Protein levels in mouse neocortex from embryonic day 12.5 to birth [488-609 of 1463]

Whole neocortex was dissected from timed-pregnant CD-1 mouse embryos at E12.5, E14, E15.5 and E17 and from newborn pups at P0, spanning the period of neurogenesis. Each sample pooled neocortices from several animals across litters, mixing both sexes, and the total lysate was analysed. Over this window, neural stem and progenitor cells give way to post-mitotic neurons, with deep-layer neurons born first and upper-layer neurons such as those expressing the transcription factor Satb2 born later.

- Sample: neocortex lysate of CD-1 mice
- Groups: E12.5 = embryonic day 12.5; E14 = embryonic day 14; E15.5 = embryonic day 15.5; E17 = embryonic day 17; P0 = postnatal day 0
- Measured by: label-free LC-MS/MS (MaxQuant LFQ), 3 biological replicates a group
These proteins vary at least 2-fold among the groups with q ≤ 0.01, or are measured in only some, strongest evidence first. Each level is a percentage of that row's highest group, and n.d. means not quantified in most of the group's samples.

Fatty acid-binding protein, brain (Fabp7): E12.5 = 32, E14 = 38, E15.5 = 72, E17 = 64, P0 = 100; Fibronectin type III and SPRY domain-containing protein 1 (Fsd1): E12.5 = 31, E14 = 35, E15.5 = 67, E17 = 84, P0 = 100; Alpha-2-HS-glycoprotein (Ahsg): E12.5 = 16, E14 = 15, E15.5 = 30, E17 = 48, P0 = 100; Brain acid soluble protein 1 (Basp1): E12.5 = 27, E14 = 28, E15.5 = 62, E17 = 77, P0 = 100; Reelin (Reln): E12.5 = 27, E14 = 43, E15.5 = 87, E17 = 86, P0 = 100; Serine/threonine-protein phosphatase 2B catalytic subunit beta isoform (Ppp3cb): E12.5 = 31, E14 = 42, E15.5 = 71, E17 = 72, P0 = 100; Kinesin-associated protein 3 (Kifap3): E12.5 = 29, E14 = 26, E15.5 = 50, E17 = 56, P0 = 100; Aldehyde dehydrogenase X, mitochondrial (Aldh1b1): E12.5 = 15, E14 = 26, E15.5 = 72, E17 = 73, P0 = 100.
Ribonucleoprotein PTB-binding 1 (Raver1): E12.5 = 98, E14 = 100, E15.5 = 64, E17 = 57, P0 = 36; Formin-like protein 2 (Fmnl2): E12.5 = 34, E14 = 43, E15.5 = 98, E17 = 97, P0 = 100; G-protein-signaling modulator 1 (Gpsm1): E12.5 = 27, E14 = 36, E15.5 = 73, E17 = 83, P0 = 100; Glia-derived nexin (Serpine2): E12.5 = n.d., E14 = n.d., E15.5 = 22, E17 = 23, P0 = 100; Solute carrier family 53 member 1 (Xpr1): E12.5 = 41, E14 = 17, E15.5 = 89, E17 = 100, P0 = 63; 14-3-3 protein gamma (Ywhag): E12.5 = 33, E14 = 38, E15.5 = 60, E17 = 74, P0 = 100; Death-associated protein kinase 1 (Dapk1): E12.5 = 26, E14 = 21, E15.5 = 100, E17 = 70, P0 = 90; Nuclear pore complex protein Nup50 (Nup50): E12.5 = 100, E14 = 66, E15.5 = 39, E17 = 25, P0 = 24.
Nucleoredoxin (Nxn): E12.5 = 100, E14 = 82, E15.5 = 33, E17 = 34, P0 = 30; Ras-related protein Rab-35 (Rab35): E12.5 = 31, E14 = 30, E15.5 = 72, E17 = 78, P0 = 100; Apolipoprotein A-IV (Apoa4): E12.5 = 100, E14 = 72, E15.5 = 42, E17 = 31, P0 = 74; Unconventional myosin-XVIIIa (Myo18a): E12.5 = 35, E14 = 40, E15.5 = 81, E17 = 85, P0 = 100; Phosphoprotein associated with glycosphingolipid-enriched microdomains 1 (Pag1): E12.5 = 28, E14 = 55, E15.5 = 87, E17 = 82, P0 = 100; Coxsackievirus and adenovirus receptor homolog (Cxadr): E12.5 = 31, E14 = 35, E15.5 = 64, E17 = 68, P0 = 100; Glutathione S-transferase omega-1 (Gsto1): E12.5 = 35, E14 = 39, E15.5 = 56, E17 = 52, P0 = 100; Girdin (Ccdc88a): E12.5 = 33, E14 = 35, E15.5 = 72, E17 = 83, P0 = 100.
RNA binding protein fox-1 homolog 2 (Rbfox2): E12.5 = 30, E14 = 44, E15.5 = 80, E17 = 100, P0 = 100; Cation-independent mannose-6-phosphate receptor (Igf2r): E12.5 = 100, E14 = 87, E15.5 = 50, E17 = 43, P0 = 27; Kinesin-like protein KIF3A (Kif3a): E12.5 = 29, E14 = 49, E15.5 = 56, E17 = 62, P0 = 100; Dihydropyrimidinase-related protein 2 (Dpysl2): E12.5 = 35, E14 = 41, E15.5 = 63, E17 = 70, P0 = 100; Neuronal growth regulator 1 (Negr1): E12.5 = n.d., E14 = 21, E15.5 = 67, E17 = 100, P0 = 66; Ras-related protein Rap-2a (Rap2a): E12.5 = 19, E14 = 15, E15.5 = 21, E17 = 63, P0 = 100; Intersectin-1 (Itsn1): E12.5 = 30, E14 = 43, E15.5 = 86, E17 = 100, P0 = 87; Isocitrate dehydrogenase [NADP], mitochondrial (Idh2): E12.5 = 90, E14 = 100, E15.5 = 74, E17 = 54, P0 = 34.
Calmodulin-regulated spectrin-associated protein 2 (Camsap2): E12.5 = 30, E14 = 46, E15.5 = 84, E17 = 83, P0 = 100; Multifunctional protein CAD (Cad): E12.5 = 100, E14 = 90, E15.5 = 65, E17 = 53, P0 = 38; Adenylosuccinate lyase (Adsl): E12.5 = 94, E14 = 100, E15.5 = 34, E17 = 49, P0 = 30; Rap1 GTPase-activating protein 1 (Rap1gap): E12.5 = n.d., E14 = 22, E15.5 = 25, E17 = 37, P0 = 100; Kinesin-like protein KIF23 (Kif23): E12.5 = 100, E14 = 59, E15.5 = 25, E17 = n.d., P0 = n.d.; Ribosome biogenesis protein NSA2 homolog (Nsa2): E12.5 = 100, E14 = 75, E15.5 = 30, E17 = 41, P0 = 31; Peripheral plasma membrane protein CASK (Cask): E12.5 = 36, E14 = 45, E15.5 = 79, E17 = 82, P0 = 100; Syntaxin-1A (Stx1a): E12.5 = n.d., E14 = n.d., E15.5 = 26, E17 = 32, P0 = 100.
Saccharopine dehydrogenase-like oxidoreductase (Sccpdh): E12.5 = 24, E14 = 28, E15.5 = 46, E17 = 64, P0 = 100; Succinate--CoA ligase [GDP-forming] subunit beta, mitochondrial (Suclg2): E12.5 = 86, E14 = 100, E15.5 = 68, E17 = 50, P0 = 28; Large subunit GTPase 1 homolog (Lsg1): E12.5 = 100, E14 = 73, E15.5 = 26, E17 = 73, P0 = 16; Proteasome activator complex subunit 3 (Psme3): E12.5 = 95, E14 = 100, E15.5 = 56, E17 = 55, P0 = 41; Disks large homolog 5 (Dlg5): E12.5 = 22, E14 = 29, E15.5 = 53, E17 = 59, P0 = 100; Opioid binding protein/cell adhesion molecule-like (Opcml): E12.5 = n.d., E14 = n.d., E15.5 = 22, E17 = 41, P0 = 100; PDZ and LIM domain protein 5 (Pdlim5): E12.5 = 100, E14 = 76, E15.5 = 43, E17 = 30, P0 = 45; Microtubule-associated protein 1A (Map1a): E12.5 = 37, E14 = 41, E15.5 = 43, E17 = 57, P0 = 100.
HECT domain E3 ubiquitin protein ligase 4 (Hectd4): E12.5 = 35, E14 = 42, E15.5 = 72, E17 = 76, P0 = 100; Inosine-5'-monophosphate dehydrogenase 1 (Impdh1): E12.5 = 32, E14 = 31, E15.5 = 49, E17 = 65, P0 = 100; Serine/threonine-protein phosphatase 4 regulatory subunit 3A (Ppp4r3a): E12.5 = 100, E14 = 74, E15.5 = 48, E17 = 45, P0 = 31; EH domain-containing protein 3 (Ehd3): E12.5 = 31, E14 = 33, E15.5 = 41, E17 = 49, P0 = 100; Mediator of DNA damage checkpoint protein 1 (Mdc1): E12.5 = 100, E14 = 83, E15.5 = 39, E17 = 28, P0 = 32; Calcineurin subunit B type 1 (Ppp3r1): E12.5 = 33, E14 = 44, E15.5 = 63, E17 = 70, P0 = 100; Repulsive guidance molecule A (Rgma): E12.5 = 21, E14 = 41, E15.5 = 53, E17 = 63, P0 = 100; Prolow-density lipoprotein receptor-related protein 1 (Lrp1): E12.5 = 38, E14 = 42, E15.5 = 62, E17 = 73, P0 = 100.
Ran GTPase-activating protein 1 (Rangap1): E12.5 = 100, E14 = 76, E15.5 = 45, E17 = 44, P0 = 27; 3-mercaptopyruvate sulfurtransferase (Mpst): E12.5 = 36, E14 = 54, E15.5 = 83, E17 = 94, P0 = 100; Vimentin (Vim): E12.5 = 90, E14 = 100, E15.5 = 62, E17 = 54, P0 = 38; Nesprin-2 (Syne2): E12.5 = 89, E14 = 85, E15.5 = 100, E17 = 95, P0 = 35; Zinc finger protein ubi-d4 (Dpf2): E12.5 = 100, E14 = 90, E15.5 = 42, E17 = 37, P0 = 20; Protein DOP1B (Dop1b): E12.5 = 22, E14 = 24, E15.5 = 53, E17 = 100, P0 = 86; Monofunctional C1-tetrahydrofolate synthase, mitochondrial (Mthfd1l): E12.5 = 100, E14 = 70, E15.5 = 51, E17 = 29, P0 = 27; Zinc finger and BTB domain-containing protein 18 (Zbtb18): E12.5 = 26, E14 = 40, E15.5 = 86, E17 = 100, P0 = 84.
Targeting protein for Xklp2 (Tpx2): E12.5 = 100, E14 = 59, E15.5 = 29, E17 = 27, P0 = n.d.; Four and a half LIM domains protein 3 (Fhl3): E12.5 = 82, E14 = 100, E15.5 = 46, E17 = 36, P0 = 26; PAS domain-containing serine/threonine-protein kinase (Pask): E12.5 = 93, E14 = 100, E15.5 = 41, E17 = 29, P0 = n.d.; Synaptosomal-associated protein 47 (Snap47): E12.5 = 37, E14 = 45, E15.5 = 64, E17 = 64, P0 = 100; Protein NEDD1 (Nedd1): E12.5 = 98, E14 = 100, E15.5 = n.d., E17 = 22, P0 = n.d.; Nuclear valosin-containing protein-like (Nvl): E12.5 = 100, E14 = 93, E15.5 = 51, E17 = 50, P0 = 23; Serine/threonine-protein kinase N2 (Pkn2): E12.5 = 100, E14 = 92, E15.5 = 46, E17 = 36, P0 = n.d.; Nucleosome assembly protein 1-like 1 (Nap1l1): E12.5 = 100, E14 = 99, E15.5 = 62, E17 = 52, P0 = 35.
Transmembrane protein 43 (Tmem43): E12.5 = 25, E14 = 58, E15.5 = 100, E17 = 100, P0 = 67; Clavesin-1 (Clvs1): E12.5 = 30, E14 = 37, E15.5 = 60, E17 = 68, P0 = 100; TOM1-like protein 2 (Tom1l2): E12.5 = 27, E14 = 37, E15.5 = 58, E17 = 73, P0 = 100; Rho GTPase-activating protein 23 (Arhgap23): E12.5 = 19, E14 = 30, E15.5 = 49, E17 = 71, P0 = 100; Ribonuclease H2 subunit A (Rnaseh2a): E12.5 = 90, E14 = 100, E15.5 = 71, E17 = 68, P0 = 34; Complement C3 (C3): E12.5 = 22, E14 = 24, E15.5 = 25, E17 = 28, P0 = 100; Plastin-2 (Lcp1): E12.5 = 100, E14 = 73, E15.5 = 43, E17 = 41, P0 = 36; Kinesin-like protein KIF21B (Kif21b): E12.5 = 38, E14 = 57, E15.5 = 90, E17 = 100, P0 = 100.
Double PHD fingers 1 (Dpf1): E12.5 = 30, E14 = 36, E15.5 = 80, E17 = 80, P0 = 100; Sodium/hydrogen exchanger 6 (Slc9a6): E12.5 = 37, E14 = 29, E15.5 = 68, E17 = 95, P0 = 100; Ras-related protein M-Ras (Mras): E12.5 = 31, E14 = 28, E15.5 = 59, E17 = 59, P0 = 100; Spectrin beta chain, non-erythrocytic 1 (Sptbn1): E12.5 = 38, E14 = 44, E15.5 = 48, E17 = 56, P0 = 100; E3 ubiquitin-protein ligase CBL (Cbl): E12.5 = 100, E14 = 98, E15.5 = 62, E17 = 59, P0 = 32; Telomere-associated protein RIF1 (Rif1): E12.5 = 100, E14 = 64, E15.5 = 28, E17 = 27, P0 = n.d.; Transcription factor SOX-5 (Sox5): E12.5 = 69, E14 = 100, E15.5 = 83, E17 = 71, P0 = 38; Tubulin beta-2B chain (Tubb2b): E12.5 = 38, E14 = 42, E15.5 = 71, E17 = 67, P0 = 100.
Nuclear pore complex protein Nup98-Nup96 (Nup98): E12.5 = 100, E14 = 91, E15.5 = 72, E17 = 71, P0 = 26; Uridine 5'-monophosphate synthase (Umps): E12.5 = 100, E14 = 95, E15.5 = 57, E17 = 50, P0 = 35; Transcription termination factor 2 (Ttf2): E12.5 = 100, E14 = 58, E15.5 = n.d., E17 = 23, P0 = n.d.; Ribonuclease H2 subunit B (Rnaseh2b): E12.5 = 89, E14 = 100, E15.5 = 47, E17 = 51, P0 = 27; Microtubule-associated protein 1B (Map1b): E12.5 = 41, E14 = 53, E15.5 = 71, E17 = 81, P0 = 100; Dynactin subunit 5 (Dctn5): E12.5 = 32, E14 = 35, E15.5 = 71, E17 = 58, P0 = 100; Synapsin-2 (Syn2): E12.5 = 27, E14 = 40, E15.5 = 60, E17 = 59, P0 = 100; Myosin light chain 6B (Myl6b): E12.5 = n.d., E14 = 16, E15.5 = 49, E17 = 75, P0 = 100.
Profilin-2 (Pfn2): E12.5 = 36, E14 = 40, E15.5 = 61, E17 = 65, P0 = 100; Ras GTPase-activating-like protein IQGAP2 (Iqgap2): E12.5 = 100, E14 = 92, E15.5 = 65, E17 = 59, P0 = 30; DNA polymerase alpha catalytic subunit (Pola1): E12.5 = 100, E14 = 79, E15.5 = 39, E17 = 34, P0 = n.d.; Beta-2-glycoprotein 1 (Apoh): E12.5 = 31, E14 = 39, E15.5 = 43, E17 = 67, P0 = 100; mRNA turnover protein 4 homolog (Mrto4): E12.5 = 100, E14 = 80, E15.5 = 50, E17 = 53, P0 = 27; Hepatoma-derived growth factor-related protein 3 (Hdgfl3): E12.5 = 34, E14 = 46, E15.5 = 73, E17 = 88, P0 = 100; Constitutive coactivator of PPAR-gamma-like protein 2 (Fam120c): E12.5 = 23, E14 = 29, E15.5 = 71, E17 = 71, P0 = 100; Caspase-6 (Casp6): E12.5 = 93, E14 = 100, E15.5 = 45, E17 = 44, P0 = 28.
Lysine-specific histone demethylase 1A (Kdm1a): E12.5 = 100, E14 = 93, E15.5 = 76, E17 = 65, P0 = 35; Eukaryotic initiation factor 4A-II (Eif4a2): E12.5 = 24, E14 = 45, E15.5 = 77, E17 = 69, P0 = 100; Nuclear receptor coactivator 1 (Ncoa1): E12.5 = 33, E14 = 52, E15.5 = 80, E17 = 85, P0 = 100; Rab GTPase-binding effector protein 1 (Rabep1): E12.5 = 22, E14 = 41, E15.5 = 49, E17 = 72, P0 = 100; Vitamin K epoxide reductase complex subunit 1-like protein 1 (Vkorc1l1): E12.5 = 21, E14 = 20, E15.5 = 53, E17 = 56, P0 = 100; Glycolipid transfer protein (Gltp): E12.5 = 100, E14 = 69, E15.5 = 47, E17 = 33, P0 = 33; p21-activated protein kinase-interacting protein 1 (Pak1ip1): E12.5 = 100, E14 = 77, E15.5 = 49, E17 = 39, P0 = 30; tRNA-dihydrouridine(20) synthase [NAD(P)+]-like (Dus2): E12.5 = n.d., E14 = 100, E15.5 = 14, E17 = 64, P0 = n.d..
Cell growth-regulating nucleolar protein (Lyar): E12.5 = 100, E14 = 93, E15.5 = 22, E17 = n.d., P0 = n.d.; Deoxyribose-phosphate aldolase (Dera): E12.5 = 87, E14 = 100, E15.5 = 57, E17 = 50, P0 = 24; Neural cell adhesion molecule 2 (Ncam2): E12.5 = 16, E14 = 39, E15.5 = 41, E17 = 55, P0 = 100; S-methyl-5'-thioadenosine phosphorylase (Mtap): E12.5 = 100, E14 = 90, E15.5 = 54, E17 = 49, P0 = 33; Centrosomal protein of 170 kDa protein B (Cep170b): E12.5 = 26, E14 = n.d., E15.5 = 38, E17 = 46, P0 = 100; Cold shock domain-containing protein C2 (Csdc2): E12.5 = n.d., E14 = 13, E15.5 = 27, E17 = 32, P0 = 100; Syntaxin-7 (Stx7): E12.5 = 32, E14 = 45, E15.5 = 71, E17 = 74, P0 = 100; Diacylglycerol kinase iota (Dgki): E12.5 = n.d., E14 = 26, E15.5 = 71, E17 = 100, P0 = 94.
Ankyrin 3, epithelial (Ank3): E12.5 = 29, E14 = 15, E15.5 = 66, E17 = 58, P0 = 100; Tubulin alpha-4A chain (Tuba4a): E12.5 = 21, E14 = 43, E15.5 = 23, E17 = 30, P0 = 100.